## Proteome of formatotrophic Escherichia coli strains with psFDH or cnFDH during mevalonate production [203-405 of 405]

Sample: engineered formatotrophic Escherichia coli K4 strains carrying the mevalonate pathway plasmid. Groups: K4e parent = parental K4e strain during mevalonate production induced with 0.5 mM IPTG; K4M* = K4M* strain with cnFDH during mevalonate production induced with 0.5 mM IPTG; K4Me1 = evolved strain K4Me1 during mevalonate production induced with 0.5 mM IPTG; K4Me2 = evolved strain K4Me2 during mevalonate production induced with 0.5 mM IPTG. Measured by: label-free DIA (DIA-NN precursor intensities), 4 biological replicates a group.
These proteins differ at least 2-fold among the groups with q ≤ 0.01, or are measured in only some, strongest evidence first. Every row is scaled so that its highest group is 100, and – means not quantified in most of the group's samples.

symbol,protein,K4e parent,K4M*,K4Me1,K4Me2
aldA,Lactaldehyde dehydrogenase,47,60,92,100
manX,PTS system mannose-specific EIIAB component,48,67,100,69
avtA,Valine--pyruvate aminotransferase,100,18,73,45
livJ,Leu/Ile/Val-binding protein,89,100,86,43
rpsT,30S ribosomal protein S20,100,34,53,41
dppA,Periplasmic dipeptide transport protein,56,61,44,100
oppF,Oligopeptide transport ATP-binding protein OppF,18,45,27,100
orn,Oligoribonuclease,100,68,55,22
metH,Methionine synthase,37,60,52,100
metI,D-methionine transport system permease protein MetI,28,60,79,100
hisB,Histidine biosynthesis bifunctional protein HisB,22,52,69,100
prlC,Oligopeptidase A,100,46,45,49
galU,UTP--glucose-1-phosphate uridylyltransferase,42,74,100,71
yqjD,Uncharacterized protein YqjD,100,91,93,47
nagC,N-acetylglucosamine repressor,100,92,50,14
rcsD,Phosphotransferase RcsD,100,92,48,25
yjgA,UPF0307 protein YjgA,100,82,30,25
nagB,Glucosamine-6-phosphate deaminase,16,74,100,73
aspA,Aspartate ammonia-lyase,61,51,24,100
yciN,Protein YciN,100,33,15,–
copA,Copper-exporting P-type ATPase A,100,50,59,16
rstA,Transcriptional regulatory protein RstA,100,59,68,23
thrA,Bifunctional aspartokinase/homoserine dehydrogenase 1,41,86,100,79
yhbY,RNA-binding protein YhbY,100,55,52,36
htpG,Chaperone protein HtpG,100,62,47,59
mtlA,PTS system mannitol-specific EIICBA component,45,71,100,52
pldA,Phospholipase A1,25,59,87,100
ygiM,Uncharacterized protein YgiM,78,70,100,20
metR,HTH-type transcriptional regulator MetR,20,66,71,100
potF,Putrescine-binding periplasmic protein,64,100,94,43
yfiQ,Uncharacterized protein YfiQ,31,64,50,100
gdhA,NADP-specific glutamate dehydrogenase,49,49,47,100
suhB,Inositol-1-monophosphatase,22,45,35,100
yqcC,Uncharacterized protein YqcC,35,23,100,52
ydeI,Uncharacterized protein YdeI,50,100,36,–
sdaA,L-serine dehydratase 1,79,42,45,100
rnk,Regulator of nucleoside diphosphate kinase,44,31,65,100
yjgR,Uncharacterized protein YjgR,83,100,74,17
yihD,Protein YihD,100,50,50,33
hisD,Histidinol dehydrogenase,33,55,50,100
nfnB,Oxygen-insensitive NAD(P)H nitroreductase,80,43,38,100
yedP,Putative mannosyl-3-phosphoglycerate phosphatase,100,77,57,24
cpxR,Transcriptional regulatory protein CpxR,100,85,74,47
pheT,Phenylalanine--tRNA ligase beta subunit,46,65,100,88
nlpA,Lipoprotein 28,43,69,83,100
glyQ,Glycine--tRNA ligase alpha subunit,79,45,100,70
deoB,Phosphopentomutase,100,89,77,43
gatC,Galactitol permease IIC component,31,37,36,100
ytfQ,ABC transporter periplasmic-binding protein YtfQ,38,85,100,29
frr,Ribosome-recycling factor,100,71,51,43
clpX,ATP-dependent Clp protease ATP-binding subunit ClpX,43,74,71,100
pyrB,Aspartate carbamoyltransferase catalytic chain,44,77,100,83
cyoB,Cytochrome bo(3) ubiquinol oxidase subunit 1,47,72,86,100
guaA,GMP synthase [glutamine-hydrolyzing],78,48,50,100
mukE,Chromosome partition protein MukE,30,73,65,100
rpmF,50S ribosomal protein L32,100,26,–,–
manZ,Mannose permease IID component,39,63,100,61
elaB,Protein ElaB,94,93,100,45
msrA,Peptide methionine sulfoxide reductase MsrA,100,99,92,46
ftsZ,Cell division protein FtsZ,48,69,74,100
rseB,Sigma-E factor regulatory protein RseB,95,100,48,28
ytfP,Gamma-glutamylcyclotransferase family protein YtfP,100,37,68,20
crl,Sigma factor-binding protein Crl,99,100,29,43
ggt,Gamma-glutamyltranspeptidase,25,92,100,45
tam,Trans-aconitate 2-methyltransferase,100,79,58,36
slt,Soluble lytic murein transglycosylase,89,100,76,40
bamD,Outer membrane protein assembly factor BamD,34,48,100,80
pheA,P-protein,49,70,75,100
sucC,Succinyl-CoA ligase,100,50,59,72
ydcJ,Uncharacterized protein YdcJ,100,86,88,26
kdsD,Arabinose 5-phosphate isomerase KdsD,100,35,34,44
melA,Alpha-galactosidase,49,58,100,94
codA,Cytosine deaminase,86,100,36,82
def,Peptide deformylase,100,51,27,–
ygfF,Uncharacterized oxidoreductase YgfF,44,38,85,100
plsC,1-acyl-sn-glycerol-3-phosphate acyltransferase,22,72,90,100
flu,Antigen 43,26,49,93,100
sucD,Succinyl-CoA ligase,100,48,48,65
ppiA,Peptidyl-prolyl cis-trans isomerase A,100,98,71,28
rlpA,Rare lipoprotein A,100,86,48,30
gabD,Succinate-semialdehyde dehydrogenase,88,91,100,47
fadA,3-ketoacyl-CoA thiolase,54,38,100,88
cdd,Cytidine deaminase,75,78,100,43
ydcT,Uncharacterized ABC transporter ATP-binding protein YdcT,32,72,100,33
gstA,Glutathione S-transferase GstA,100,95,80,46
pyrH,Uridylate kinase,47,54,100,82
yihI,Der GTPase-activating protein YihI,100,69,48,32
gor,Glutathione reductase,100,39,41,73
gltB,Glutamate synthase,43,42,100,57
ucpA,Oxidoreductase UcpA,45,64,57,100
ubiF,"2-octaprenyl-3-methyl-6-methoxy-1,4-benzoquinol hydroxylase",100,92,61,34
bolA,Protein BolA,81,100,57,31
groS,10 kDa chaperonin,100,69,46,67
osmC,Peroxiredoxin OsmC,85,100,83,44
purM,Phosphoribosylformylglycinamidine cyclo-ligase,100,69,33,85
folX,"D-erythro-7,8-dihydroneopterin triphosphate epimerase",43,37,41,100
rpsQ,30S ribosomal protein S17,100,51,62,43
gltD,Glutamate synthase,37,39,100,37
purK,N5-carboxyaminoimidazole ribonucleotide synthase,61,61,25,100
pitA,Low-affinity inorganic phosphate transporter 1,100,33,29,45
treA,Periplasmic trehalase,54,86,100,42
gcvH,Glycine cleavage system H protein,100,55,41,53
yifE,UPF0438 protein YifE,100,57,93,30
ydcL,Uncharacterized lipoprotein YdcL,68,88,100,45
lpxB,Lipid-A-disaccharide synthase,100,78,85,43
hslV,ATP-dependent protease subunit HslV,100,49,40,48
yiiS,UPF0381 protein YiiS,100,57,27,–
ndh,NADH dehydrogenase,48,55,100,75
galK,Galactokinase,33,32,66,100
curA,NADPH-dependent curcumin reductase,100,82,71,47
dld,D-lactate dehydrogenase,50,63,70,100
nrdA,Ribonucleoside-diphosphate reductase 1 subunit alpha,50,84,100,74
glnS,Glutamine--tRNA ligase,100,58,49,48
potA,Spermidine/putrescine import ATP-binding protein PotA,100,82,30,69
yggN,Uncharacterized protein YggN,50,69,100,28
ybgF,Uncharacterized protein YbgF,100,60,53,34
mglB,D-galactose-binding periplasmic protein,50,72,100,94
argH,Argininosuccinate lyase,41,75,62,100
purB,Adenylosuccinate lyase,100,84,48,97
argE,Acetylornithine deacetylase,46,75,100,100
rsd,Regulator of sigma D,51,40,66,100
ruvA,Holliday junction ATP-dependent DNA helicase RuvA,48,63,100,31
fadH,"2,4-dienoyl-CoA reductase",27,77,100,58
pncB,Nicotinate phosphoribosyltransferase,67,82,29,100
iscS,Cysteine desulfurase IscS,48,53,49,100
rpiA,Ribose-5-phosphate isomerase A,100,62,49,53
tyrR,Transcriptional regulatory protein TyrR,41,100,32,37
ybdR,Uncharacterized zinc-type alcohol dehydrogenase-like protein YbdR,100,98,38,–
yohF,Uncharacterized oxidoreductase YohF,88,100,90,43
moaC,Cyclic pyranopterin monophosphate synthase accessory protein,41,90,95,100
iscR,HTH-type transcriptional regulator IscR,37,84,100,99
bamC,Outer membrane protein assembly factor BamC,45,72,100,98
hisJ,Histidine-binding periplasmic protein,48,89,100,86
dppB,Dipeptide transport system permease protein DppB,45,55,33,100
gatA,Galactitol-specific phosphotransferase enzyme IIA component,100,60,47,71
ybiT,Uncharacterized ABC transporter ATP-binding protein YbiT,35,91,88,100
gnsB,Protein GnsB,100,32,51,40
yciO,Uncharacterized protein YciO,100,79,63,47
trxC,Thioredoxin-2,93,100,93,35
bglX,Periplasmic beta-glucosidase,31,93,100,77
rpmA,50S ribosomal protein L27,100,46,61,46
coaA,Pantothenate kinase,29,83,100,72
lolA,Outer-membrane lipoprotein carrier protein,63,100,90,29
acnB,Aconitate hydratase 2,100,49,53,68
hrpA,ATP-dependent RNA helicase HrpA,35,95,68,100
rsmC,Ribosomal RNA small subunit methyltransferase C,94,100,73,45
uxaC,Uronate isomerase,32,60,65,100
eco,Ecotin,73,75,33,100
yggL,Uncharacterized protein YggL,100,90,100,36
yeeN,Probable transcriptional regulatory protein YeeN,42,41,42,100
mppA,Periplasmic murein peptide-binding protein,41,100,94,74
ptsH,Phosphocarrier protein HPr,100,76,55,43
fruB,Multiphosphoryl transfer protein,36,65,100,45
rluD,Ribosomal large subunit pseudouridine synthase D,100,82,65,37
ynfB,UPF0482 protein YnfB,37,55,95,100
bioD1,ATP-dependent dethiobiotin synthetase BioD 1,34,78,71,100
yicH,Uncharacterized protein YicH,44,91,100,54
ampE,Protein AmpE,39,74,98,100
ghrB,Glyoxylate/hydroxypyruvate reductase B,99,49,46,100
uxuA,Mannonate dehydratase,49,92,100,73
trmB,tRNA (guanine-N(7)-)-methyltransferase,100,86,74,36
yajI,Uncharacterized lipoprotein YajI,36,69,100,–
ybiC,Uncharacterized oxidoreductase YbiC,53,53,49,100
glnP,Glutamine transport system permease protein GlnP,38,40,80,100
tdk,Thymidine kinase,36,45,57,100
rob,Right origin-binding protein,100,91,49,49
hemB,Delta-aminolevulinic acid dehydratase,49,61,70,100
rpsU,30S ribosomal protein S21,100,49,81,62
tpiA,Triosephosphate isomerase,100,62,66,44
frdA,Fumarate reductase flavoprotein subunit,54,49,38,100
fdsG,NAD-dependent formate dehydrogenase gamma subunit,–,57,68,100
cycA,D-serine/D-alanine/glycine transporter,43,81,96,100
cmk,Cytidylate kinase,100,91,40,56
lsrB,Autoinducer 2-binding protein LsrB,42,87,100,54
ecnB,Entericidin B,93,73,100,42
yceF,Maf-like protein YceF,100,86,62,50
moaD,Molybdopterin synthase sulfur carrier subunit,42,67,63,100
cspC,Cold shock-like protein CspC,100,59,47,57
thrB,Homoserine kinase,46,100,83,70
mfd,Transcription-repair-coupling factor,100,73,49,42
ybeD,UPF0250 protein YbeD,100,60,47,68
rlmJ,Ribosomal RNA large subunit methyltransferase J,100,43,43,65
dhaK,"PTS-dependent dihydroxyacetone kinase, dihydroxyacetone-binding subunit DhaK",100,83,78,46
ydcF,Protein YdcF,100,87,96,47
fruA,PTS system fructose-specific EIIBC component,48,73,100,51
smpB,SsrA-binding protein,50,69,66,100
ygfB,UPF0149 protein YgfB,100,82,63,45
rraB,Regulator of ribonuclease activity B,100,81,84,49
ydjN,Uncharacterized symporter YdjN,50,76,80,100
rplR,50S ribosomal protein L18,100,73,68,48
yceD,Uncharacterized protein YceD,50,48,72,100
yajL,Chaperone protein YajL,100,94,63,48
yfcZ,UPF0381 protein YfcZ,100,49,72,55
fdhD,Sulfur carrier protein FdhD,–,72,66,100
ulaE,L-ribulose-5-phosphate 3-epimerase UlaE,100,–,–,–
LAPFDVHLHYTDR,Formate dehydrogenase,100,–,–,–
GGWNIADCVSHAYDLEAMHVGTVAAGR,Formate dehydrogenase,100,–,–,–
LAGYAGDVWFPQPAPK,Formate dehydrogenase,100,–,–,–
VLCVLYDDPVDGYPK,Formate dehydrogenase,100,–,–,–
ELNLTWHATR,Formate dehydrogenase,100,–,–,–
IDHYPGGQTLPTPK,Formate dehydrogenase,100,–,–,–
YLESNGHTLVVTSDKDGPDSVFER,Formate dehydrogenase,100,–,–,–
NYLPSHEWAR,Formate dehydrogenase,100,–,–,–